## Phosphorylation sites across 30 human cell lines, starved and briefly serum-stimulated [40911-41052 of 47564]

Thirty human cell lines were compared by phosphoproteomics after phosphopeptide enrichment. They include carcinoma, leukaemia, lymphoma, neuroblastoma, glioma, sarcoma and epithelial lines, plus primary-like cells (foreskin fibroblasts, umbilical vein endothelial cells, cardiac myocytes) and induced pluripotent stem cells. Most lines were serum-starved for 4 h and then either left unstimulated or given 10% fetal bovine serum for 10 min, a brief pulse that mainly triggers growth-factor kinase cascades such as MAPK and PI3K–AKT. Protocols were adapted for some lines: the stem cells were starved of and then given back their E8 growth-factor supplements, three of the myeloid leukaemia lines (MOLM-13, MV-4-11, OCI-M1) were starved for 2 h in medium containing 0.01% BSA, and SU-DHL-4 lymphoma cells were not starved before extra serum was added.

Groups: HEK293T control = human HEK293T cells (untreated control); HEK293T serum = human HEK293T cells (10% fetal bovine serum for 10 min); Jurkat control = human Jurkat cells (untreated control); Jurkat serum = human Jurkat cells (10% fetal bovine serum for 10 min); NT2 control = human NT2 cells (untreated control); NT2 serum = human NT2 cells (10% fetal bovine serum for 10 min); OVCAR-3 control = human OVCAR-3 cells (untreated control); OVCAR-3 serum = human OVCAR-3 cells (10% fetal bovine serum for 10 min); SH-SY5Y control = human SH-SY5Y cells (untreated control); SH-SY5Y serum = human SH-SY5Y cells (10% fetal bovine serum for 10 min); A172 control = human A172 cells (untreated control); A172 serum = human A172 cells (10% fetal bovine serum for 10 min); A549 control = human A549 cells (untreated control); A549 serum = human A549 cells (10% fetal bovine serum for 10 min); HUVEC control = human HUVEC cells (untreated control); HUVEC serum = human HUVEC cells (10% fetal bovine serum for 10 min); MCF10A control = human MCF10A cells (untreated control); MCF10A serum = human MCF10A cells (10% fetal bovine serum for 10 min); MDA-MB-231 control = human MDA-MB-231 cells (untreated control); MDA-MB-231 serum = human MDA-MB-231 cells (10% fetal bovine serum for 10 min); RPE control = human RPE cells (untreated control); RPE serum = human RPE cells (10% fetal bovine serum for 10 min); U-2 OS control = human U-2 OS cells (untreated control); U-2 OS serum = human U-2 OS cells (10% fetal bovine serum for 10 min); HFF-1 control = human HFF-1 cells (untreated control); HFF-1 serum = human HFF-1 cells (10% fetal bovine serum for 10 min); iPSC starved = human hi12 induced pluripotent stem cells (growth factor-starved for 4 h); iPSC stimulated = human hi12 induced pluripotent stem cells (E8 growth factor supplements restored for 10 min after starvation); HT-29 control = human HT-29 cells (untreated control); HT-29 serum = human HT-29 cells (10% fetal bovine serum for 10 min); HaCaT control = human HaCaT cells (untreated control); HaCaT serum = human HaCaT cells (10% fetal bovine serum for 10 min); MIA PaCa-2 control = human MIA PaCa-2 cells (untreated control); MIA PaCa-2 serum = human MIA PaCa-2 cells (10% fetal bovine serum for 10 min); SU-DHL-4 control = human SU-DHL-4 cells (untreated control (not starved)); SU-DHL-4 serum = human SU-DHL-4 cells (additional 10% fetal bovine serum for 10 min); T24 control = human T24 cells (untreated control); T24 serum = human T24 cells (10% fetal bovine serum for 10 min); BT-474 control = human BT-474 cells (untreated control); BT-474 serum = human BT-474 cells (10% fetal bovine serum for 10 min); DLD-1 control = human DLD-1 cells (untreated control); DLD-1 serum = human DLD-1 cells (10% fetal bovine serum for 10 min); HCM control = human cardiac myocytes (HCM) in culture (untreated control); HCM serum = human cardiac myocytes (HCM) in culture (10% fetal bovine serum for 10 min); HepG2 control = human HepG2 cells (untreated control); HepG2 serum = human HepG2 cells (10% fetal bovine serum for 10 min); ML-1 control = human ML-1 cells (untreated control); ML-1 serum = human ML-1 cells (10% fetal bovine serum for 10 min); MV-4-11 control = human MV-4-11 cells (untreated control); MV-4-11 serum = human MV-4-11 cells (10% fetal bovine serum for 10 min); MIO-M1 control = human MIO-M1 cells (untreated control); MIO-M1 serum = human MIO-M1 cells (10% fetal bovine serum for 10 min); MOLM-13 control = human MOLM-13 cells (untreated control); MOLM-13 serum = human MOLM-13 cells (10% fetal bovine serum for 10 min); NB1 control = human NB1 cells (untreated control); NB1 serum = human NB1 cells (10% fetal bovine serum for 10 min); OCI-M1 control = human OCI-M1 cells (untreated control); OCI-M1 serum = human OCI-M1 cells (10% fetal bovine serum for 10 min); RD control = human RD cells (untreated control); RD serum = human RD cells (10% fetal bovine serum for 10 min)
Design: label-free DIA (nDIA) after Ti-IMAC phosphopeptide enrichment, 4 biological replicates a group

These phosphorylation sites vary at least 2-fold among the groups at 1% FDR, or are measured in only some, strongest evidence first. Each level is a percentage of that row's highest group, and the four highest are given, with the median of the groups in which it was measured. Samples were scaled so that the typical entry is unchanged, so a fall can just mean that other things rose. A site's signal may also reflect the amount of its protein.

Gene	Residue	Accession	Levels
STRA6	S623	Q9BX79	ML-1 serum (100), ML-1 control (67), NB1 serum (31), NB1 control (18)
OXR1	S204	Q8N573	MOLM-13 control (100), MOLM-13 serum (98), OCI-M1 serum (49), OCI-M1 control (36), median of 6 (36)
ZFHX4	S1259	Q86UP3	T24 control (100), SH-SY5Y control (73), OVCAR-3 control (51), OVCAR-3 serum (21), median of 6 (21)
PPFIBP1	T602	Q86W92	RPE control (100), RPE serum (81), U-2 OS control (76), HFF-1 control (74), median of 10 (52)
SOX13	S5	Q9UN79	BT-474 control (100), BT-474 serum (86), iPSC starved (32), HT-29 control (32), median of 8 (30)
FBF1	S334	Q8TES7	HFF-1 control (100), A549 control (97), NT2 control (92), A549 serum (64), median of 8 (42)
ZNF354A	S311	O60765	HEK293T control (100), HEK293T serum (89), BT-474 serum (26), SH-SY5Y serum (24), median of 12 (18)
C16orf54	T71	Q6UWD8	MOLM-13 control (100), MOLM-13 serum (60), MV-4-11 serum (11), MV-4-11 control (10)
CSPG4	T2274	Q6UVK1	MIO-M1 serum (100), MIO-M1 control (93), HCM control (23), HCM serum (20)
MTUS1	Y813	Q9ULD2	MCF10A control (100), MCF10A serum (4)
SCRIB	Y34	Q14160	OVCAR-3 serum (100), RD serum (81), RD control (78), OVCAR-3 control (45), median of 8 (36)
BAIAP2L1	S172	Q9UHR4	HEK293T control (100), HEK293T serum (99), U-2 OS control (34), U-2 OS serum (18), median of 8 (16)
AHNAK	S5762	Q09666	A172 serum (100), A172 control (6)
HSPA9	S148	P38646	SU-DHL-4 serum (100), SU-DHL-4 control (80), ML-1 serum (41), MCF10A control (38), median of 10 (27)
SUGP2	S89	Q8IX01	SU-DHL-4 control (100), SU-DHL-4 serum (65), HCM control (10), HCM serum (6)
ZDHHC20	S318	Q5W0Z9	iPSC starved (100), iPSC stimulated (88), DLD-1 control (62), DLD-1 serum (61), median of 6 (61)
NSD3	S1415	Q9BZ95	MOLM-13 control (100), MOLM-13 serum (84), MV-4-11 control (9), MV-4-11 serum (5)
BASP1	T224	P80723	U-2 OS control (100), U-2 OS serum (99), HT-29 control (62), HT-29 serum (58), median of 6 (58)
PKP2	S172	Q99959	HaCaT serum (100), HaCaT control (61), MCF10A serum (13), MCF10A control (7)
NOS1	S1417	P29475	HaCaT serum (100), OVCAR-3 serum (82), OVCAR-3 control (34), HaCaT control (8)
PLK1	Y217	P53350	HUVEC control (100), A172 serum (61), RPE control (57), OCI-M1 control (56), median of 14 (22)
POLDIP3	S44	Q9BY77	MV-4-11 control (100), MV-4-11 serum (61), T24 control (36), T24 serum (4)
CHD8	S1981	Q9HCK8	MV-4-11 control (100), OCI-M1 control (90), OCI-M1 serum (62), Jurkat serum (60), median of 10 (25)
SRRM2	T2010	Q9UQ35	SU-DHL-4 serum (100), SU-DHL-4 control (93), T24 serum (56), HEK293T control (10), median of 6 (10)
SYK	Y323	P43405	SU-DHL-4 serum (100), SU-DHL-4 control (78), MV-4-11 serum (57), MOLM-13 control (52), median of 8 (46)
PCDH19	S1126	Q8TAB3	OVCAR-3 serum (100), OVCAR-3 control (92), NT2 control (26), NT2 serum (22)
FAM83B	S809	Q5T0W9	HaCaT control (100), DLD-1 control (78), OVCAR-3 control (66), HT-29 control (50), median of 10 (37)
EDNRB	S436	P24530	HCM control (100), HCM serum (87), iPSC stimulated (21), iPSC starved (12)
ARHGEF1	S409	Q92888	MOLM-13 serum (100), MOLM-13 control (73), MV-4-11 control (10), MV-4-11 serum (5)
ANK2	T3651	Q01484	MIA PaCa-2 serum (100), MIA PaCa-2 control (4)
ITPRIPL2	S216	Q3MIP1	RD serum (100), RD control (93), A172 control (81), A172 serum (47), median of 10 (21)
STON1	S184	Q9Y6Q2	MOLM-13 serum (100), MOLM-13 control (73), RPE serum (24), RPE control (3)
LAMTOR3	S15	Q9UHA4	HCM control (100), OCI-M1 serum (93), HCM serum (78), HFF-1 control (45), median of 8 (42)
ECI1	S285	P42126	ML-1 serum (100), ML-1 control (96), OCI-M1 control (86), OCI-M1 serum (85), median of 16 (23)
TBX18	S558	O95935	HFF-1 serum (100), HFF-1 control (39), RD control (37), RD serum (27), median of 6 (27)
MTIF3	Y128	Q9H2K0	MOLM-13 serum (100), MOLM-13 control (98), HCM serum (67), HCM control (5)
CMTR1	S656	Q8N1G2	ML-1 control (100), T24 control (58), ML-1 serum (47), T24 serum (25), median of 6 (25)
DHX16	S56	O60231	Jurkat control (100), Jurkat serum (90), MV-4-11 serum (48), OCI-M1 serum (22), median of 8 (21)
DLGAP5	S15	Q15398	OVCAR-3 serum (100), OVCAR-3 control (92), iPSC stimulated (26), MOLM-13 control (22), median of 8 (22)
HCK	S238	P08631	MV-4-11 serum (100), MV-4-11 control (24), MOLM-13 serum (7), MOLM-13 control (4)
SLC30A6	S388	Q6NXT4	OVCAR-3 control (100), iPSC starved (54), T24 control (53), OVCAR-3 serum (53), median of 16 (35)
NUP153	T413	P49790	HaCaT serum (100), HaCaT control (66), MIA PaCa-2 serum (59), SU-DHL-4 control (15), median of 6 (15)
CAPN1	S2	P07384	HT-29 serum (100), HT-29 control (88), BT-474 control (51), HCM serum (47), median of 10 (39)
MGA	S2535	Q8IWI9	MOLM-13 control (100), MOLM-13 serum (85), MV-4-11 control (44), T24 serum (27), median of 12 (14)
MIGA1	S242	Q8NAN2	T24 serum (100), T24 control (57), MIA PaCa-2 control (50), HT-29 control (34), median of 10 (30)
DCUN1D3	S168	Q8IWE4	HUVEC serum (100), HUVEC control (74), SH-SY5Y control (25), SH-SY5Y serum (5)
PRAG1	S507	Q86YV5	T24 serum (100), T24 control (4)
HIVEP3	S1695	Q5T1R4	ML-1 control (100), ML-1 serum (61), NB1 control (42), A172 control (33), median of 12 (21)
NFATC2IP	S142	Q8NCF5	HEK293T serum (100), HaCaT serum (85), T24 control (78), HEK293T control (38), median of 18 (22)
TNRC6A	S771	Q8NDV7	RD serum (100), RD control (57), A172 control (56), A172 serum (9)
ITGB4	S1791	P16144	HaCaT control (100), HaCaT serum (62), A172 serum (14), A172 control (14)
MKI67	Y351	P46013	SU-DHL-4 serum (100), A172 serum (80), SU-DHL-4 control (68), A172 control (41), median of 6 (41)
BUB1	S667	O43683	OCI-M1 control (100), DLD-1 serum (91), OCI-M1 serum (78), BT-474 control (72), median of 12 (15)
ARHGAP35	S1134	Q9NRY4	Jurkat control (100), Jurkat serum (4)
FAT3	S4270	Q8TDW7	iPSC stimulated (100), iPSC starved (67), RD serum (55), MIO-M1 control (16), median of 6 (16)
MKI67	S1629	P46013	HT-29 control (100), T24 serum (91), OVCAR-3 control (82), OVCAR-3 serum (57), median of 8 (51)
LPAR6	S317	P43657	HepG2 serum (100), HepG2 control (47), NB1 serum (7), NB1 control (6)
BCOR	S473	Q6W2J9	MV-4-11 control (100), BT-474 serum (84), BT-474 control (71), OCI-M1 serum (70), median of 12 (46)
BAZ1A	S1279	Q9NRL2	HEK293T serum (100), SH-SY5Y serum (97), SH-SY5Y control (88), MV-4-11 serum (70), median of 10 (44)
MED13L	T867	Q71F56	HaCaT control (100), A549 control (29), MOLM-13 control (28), HaCaT serum (26), median of 8 (24)
STAMBPL1	S25	Q96FJ0	Jurkat serum (100), A172 control (74), A172 serum (73), Jurkat control (66), median of 10 (32)
VWA5B2	T1015	Q8N398	BT-474 serum (100), BT-474 control (79), U-2 OS serum (30), U-2 OS control (18)
ANXA6	S484	P08133	SU-DHL-4 control (100), SU-DHL-4 serum (85), Jurkat serum (19), ML-1 serum (17), median of 8 (15)
NOTCH1	Y2145	P46531	MCF10A serum (100), MCF10A control (47), NB1 serum (15), NB1 control (9)
ARCN1	S220	P48444	T24 control (100), HEK293T control (72), MIO-M1 control (63), MDA-MB-231 serum (49), median of 14 (27)
YAP1	T216	P46937	U-2 OS serum (100), U-2 OS control (58), MDA-MB-231 serum (52), MDA-MB-231 control (4)
AMOTL2	S762	Q9Y2J4	OVCAR-3 control (100), MDA-MB-231 serum (48), OVCAR-3 serum (44), T24 control (27), median of 10 (15)
SUCLA2	S279	Q9P2R7	MCF10A control (100), MCF10A serum (97), Jurkat serum (81), ML-1 control (57), median of 14 (36)
WDHD1	S907	O75717	NT2 serum (100), iPSC stimulated (79), RD serum (74), RD control (62), median of 6 (62)
TRIO	T1843	O75962	NB1 control (100), SH-SY5Y control (98), HCM control (72), T24 serum (64), median of 20 (25)
STAT2	S187	P52630	SU-DHL-4 control (100), SU-DHL-4 serum (55), HFF-1 serum (33), HCM serum (21), median of 10 (20)
KCNH8	S810	Q96L42	SU-DHL-4 control (100), SU-DHL-4 serum (91), NB1 serum (87), NB1 control (69), median of 6 (69)
DCLK1	S77	O15075	HCM control (100), HCM serum (31), NB1 serum (28), NB1 control (22), median of 6 (22)
NFKB1	S947	P19838	HT-29 control (100), DLD-1 control (99), HT-29 serum (47), DLD-1 serum (11)
SHC2	S428	P98077	U-2 OS serum (100), A172 serum (68), A172 control (43), U-2 OS control (37), median of 6 (37)
UBXN7	S29	O94888	SU-DHL-4 control (100), SU-DHL-4 serum (90), SH-SY5Y serum (38), MV-4-11 serum (30), median of 10 (23)
PIK3R6	S401	Q5UE93	MOLM-13 control (100), MOLM-13 serum (53), MV-4-11 serum (25), MV-4-11 control (10)
THRAP3	T205	Q9Y2W1	HaCaT serum (100), SH-SY5Y control (84), HaCaT control (80), OVCAR-3 control (56), median of 12 (27)
GAB2	S218	Q9UQC2	NB1 control (100), A172 serum (99), NB1 serum (77), SH-SY5Y serum (46), median of 6 (46)
DEPTOR	S145	Q8TB45	MOLM-13 serum (100), MOLM-13 control (93), ML-1 serum (91), MV-4-11 serum (89), median of 10 (52)
PRR12	S1400	Q9ULL5	iPSC starved (100), MOLM-13 control (23), iPSC stimulated (8), MOLM-13 serum (5)
AKAP11	Y1335	Q9UKA4	MDA-MB-231 serum (100), MDA-MB-231 control (79), MIA PaCa-2 serum (58), MIA PaCa-2 control (54), median of 8 (23)
TCF7L1	S289	Q9HCS4	iPSC starved (100), iPSC stimulated (88), NT2 serum (33), NT2 control (31), median of 10 (24)
SIPA1L1	S1649	O43166	OVCAR-3 serum (100), OVCAR-3 control (3)
SHKBP1	S185	Q8TBC3	MV-4-11 control (100), MV-4-11 serum (4)
RBM4B	S146	Q9BQ04	HUVEC serum (100), SU-DHL-4 serum (43), SU-DHL-4 control (38), HUVEC control (5)
FOSB	S332	P53539	HCM serum (100), MIA PaCa-2 serum (79), MIA PaCa-2 control (72), HCM control (25), median of 6 (25)
RBM4	S331	Q9BWF3	DLD-1 serum (100), DLD-1 control (4)
SOAT1	S86	P35610	HepG2 control (100), RD control (70), HCM control (44), RD serum (39), median of 14 (23)
ADD2	T533	P35612	A172 control (100), iPSC starved (78), NT2 serum (51), iPSC stimulated (21), median of 6 (21)
STRADA	S326	Q7RTN6	HFF-1 serum (100), HCM serum (81), HFF-1 control (81), HCM control (67), median of 16 (27)
FXR1	S239	P51114	HCM control (100), MOLM-13 serum (87), HCM serum (13), MOLM-13 control (4)
SHOC2	S58	Q9UQ13	ML-1 serum (100), ML-1 control (20), HCM control (17), SH-SY5Y control (9), median of 6 (9)
SYNJ1	T1048	O43426	HCM serum (100), RD control (32), RD serum (29), HCM control (13), median of 6 (13)
EEF1D	S93	P29692	HCM control (100), T24 serum (98), T24 control (64), HCM serum (60), median of 18 (30)
PRMT9	S236	Q6P2P2	OCI-M1 control (100), MOLM-13 control (59), HT-29 control (55), OCI-M1 serum (48), median of 12 (39)
TPD52L2	T85	O43399	HCM serum (100), HCM control (91), HepG2 serum (40), HepG2 control (9)
APOL2	T208	Q9BQE5	HepG2 serum (100), HepG2 control (3)
KIAA1671	S140	Q9BY89	RPE control (100), RPE serum (4)
DENND1C	T684	Q8IV53	MOLM-13 control (100), MV-4-11 control (75), MV-4-11 serum (71), MOLM-13 serum (39), median of 6 (39)
GART	T706	P22102	MOLM-13 serum (100), MOLM-13 control (96), OCI-M1 serum (20), OCI-M1 control (13)
PLEKHG1	S610	Q9ULL1	OVCAR-3 control (100), SU-DHL-4 control (80), SU-DHL-4 serum (79), OVCAR-3 serum (60), median of 6 (60)
MAP2	S498	P11137	HCM serum (100), HCM control (47), NB1 serum (27), NB1 control (5)
DENND4A	S1410	Q7Z401	SU-DHL-4 control (100), HT-29 serum (54), HFF-1 serum (24), HepG2 control (24), median of 12 (21)
AHCTF1	S1160	Q8WYP5	HaCaT control (100), HaCaT serum (83), NT2 serum (17), SH-SY5Y serum (14), median of 6 (14)
PCNX3	S1947	Q9H6A9	HaCaT control (100), HaCaT serum (95), HUVEC serum (16), HUVEC control (7)
PDCD6IP	S712	Q8WUM4	HepG2 serum (100), HepG2 control (95), HUVEC serum (26), HUVEC control (7)
ANK1	S1312	P16157	OCI-M1 control (100), OCI-M1 serum (89), A172 control (15), A172 serum (8)
SYTL1	S357	Q8IYJ3	MOLM-13 serum (100), MOLM-13 control (85), MCF10A control (54), SU-DHL-4 control (46), median of 6 (46)
TJP1	S179	Q07157	HaCaT control (100), HT-29 control (83), T24 control (79), HT-29 serum (64), median of 8 (59)
PRKDC	S1187	P78527	MOLM-13 serum (100), MOLM-13 control (87), OCI-M1 control (17), OCI-M1 serum (11)
CCDC86	T182	Q9H6F5	iPSC stimulated (100), Jurkat serum (59), MDA-MB-231 control (56), Jurkat control (47), median of 8 (35)
BAP1	S597	Q92560	RPE serum (100), SH-SY5Y serum (82), HaCaT serum (79), HUVEC serum (78), median of 56 (43)
ZMYM2	S1056	Q9UBW7	iPSC stimulated (100), NT2 serum (74), NT2 control (9), iPSC starved (5)
CEP170	S1123	Q5SW79	NB1 control (100), HUVEC control (90), SH-SY5Y control (78), NB1 serum (74), median of 10 (50)
PPIP5K2	S1221	O43314	ML-1 control (100), HFF-1 control (85), MDA-MB-231 control (41), ML-1 serum (22), median of 10 (14)
TANC2	Y1514	Q9HCD6	OVCAR-3 control (100), OVCAR-3 serum (4)
DACH1	S581	Q9UI36	MOLM-13 serum (100), MOLM-13 control (98), SH-SY5Y serum (15), SH-SY5Y control (6)
FBXL20	Y412	Q96IG2	HEK293T control (100), MCF10A serum (75), NT2 serum (56), RD serum (56), median of 14 (23)
MBOAT7	S187	Q96N66	iPSC stimulated (100), iPSC starved (97), MIA PaCa-2 control (82), MIA PaCa-2 serum (75), median of 14 (63)
FAM110B	S158	Q8TC76	BT-474 control (100), BT-474 serum (99), SH-SY5Y serum (62), U-2 OS serum (22), median of 6 (22)
GPBP1L1	S296	Q9HC44	OCI-M1 serum (100), BT-474 control (31), BT-474 serum (25), OCI-M1 control (3)
CKAP5	S953	Q14008	Jurkat serum (100), Jurkat control (83), iPSC starved (42), U-2 OS serum (31), median of 8 (24)
EPB41	S551	P11171	NT2 serum (100), iPSC starved (44), NT2 control (24), iPSC stimulated (5)
DAB2IP	T952	Q5VWQ8	MIO-M1 control (100), NB1 serum (90), HaCaT serum (72), MIO-M1 serum (70), median of 10 (42)
AKT2	S302	P31751	Jurkat control (100), Jurkat serum (5)
NRDC	S61	O43847	RD serum (100), ML-1 serum (87), MCF10A serum (80), ML-1 control (79), median of 14 (58)
MORC2	S777	Q9Y6X9	Jurkat control (100), HEK293T control (58), MIA PaCa-2 serum (28), HEK293T serum (9), median of 6 (9)
HASPIN	T373	Q8TF76	MOLM-13 serum (100), OCI-M1 control (91), OCI-M1 serum (67), MOLM-13 control (41), median of 10 (23)
AMOTL1	S900	Q8IY63	HCM serum (100), HCM control (76), OVCAR-3 control (48), HFF-1 serum (40), median of 6 (40)
PIPSL	T323	A2A3N6	RD control (100), RD serum (42), HCM serum (33), HCM control (27), median of 6 (27)
MAST1	S1136	Q9Y2H9	NB1 control (100), NB1 serum (55), SH-SY5Y serum (13), SH-SY5Y control (7)
PCMT1	S5	P22061	MIO-M1 serum (100), OCI-M1 control (93), OCI-M1 serum (85), MIO-M1 control (45), median of 12 (25)
FLNC	T2153	Q14315	MIO-M1 serum (100), HUVEC control (99), HUVEC serum (63), U-2 OS serum (23), median of 6 (23)
CEP192	S444	Q8TEP8	MOLM-13 control (100), MOLM-13 serum (95), OCI-M1 serum (21), MV-4-11 control (15), median of 8 (11)
SDHA	S530	P31040	HepG2 control (100), MIO-M1 control (89), HepG2 serum (75), MIO-M1 serum (50), median of 10 (27)
NUP98	Y1462	P52948	HepG2 serum (100), MOLM-13 serum (89), MV-4-11 serum (77), SU-DHL-4 control (60), median of 16 (28)
DNTTIP2	S569	Q5QJE6	MOLM-13 control (100), HaCaT serum (94), MV-4-11 serum (92), MV-4-11 control (90), median of 12 (52)
MARCHF11	S55	A6NNE9	NB1 serum (100), NB1 control (75), SH-SY5Y control (19), SH-SY5Y serum (9)
DENND2B	Y488	P78524	A172 serum (100), A172 control (8)
CUL4B	S53	Q13620	T24 serum (100), T24 control (88), OVCAR-3 control (77), HaCaT control (61), median of 6 (61)
PNPLA6	T727	Q8IY17	HFF-1 control (100), HFF-1 serum (5)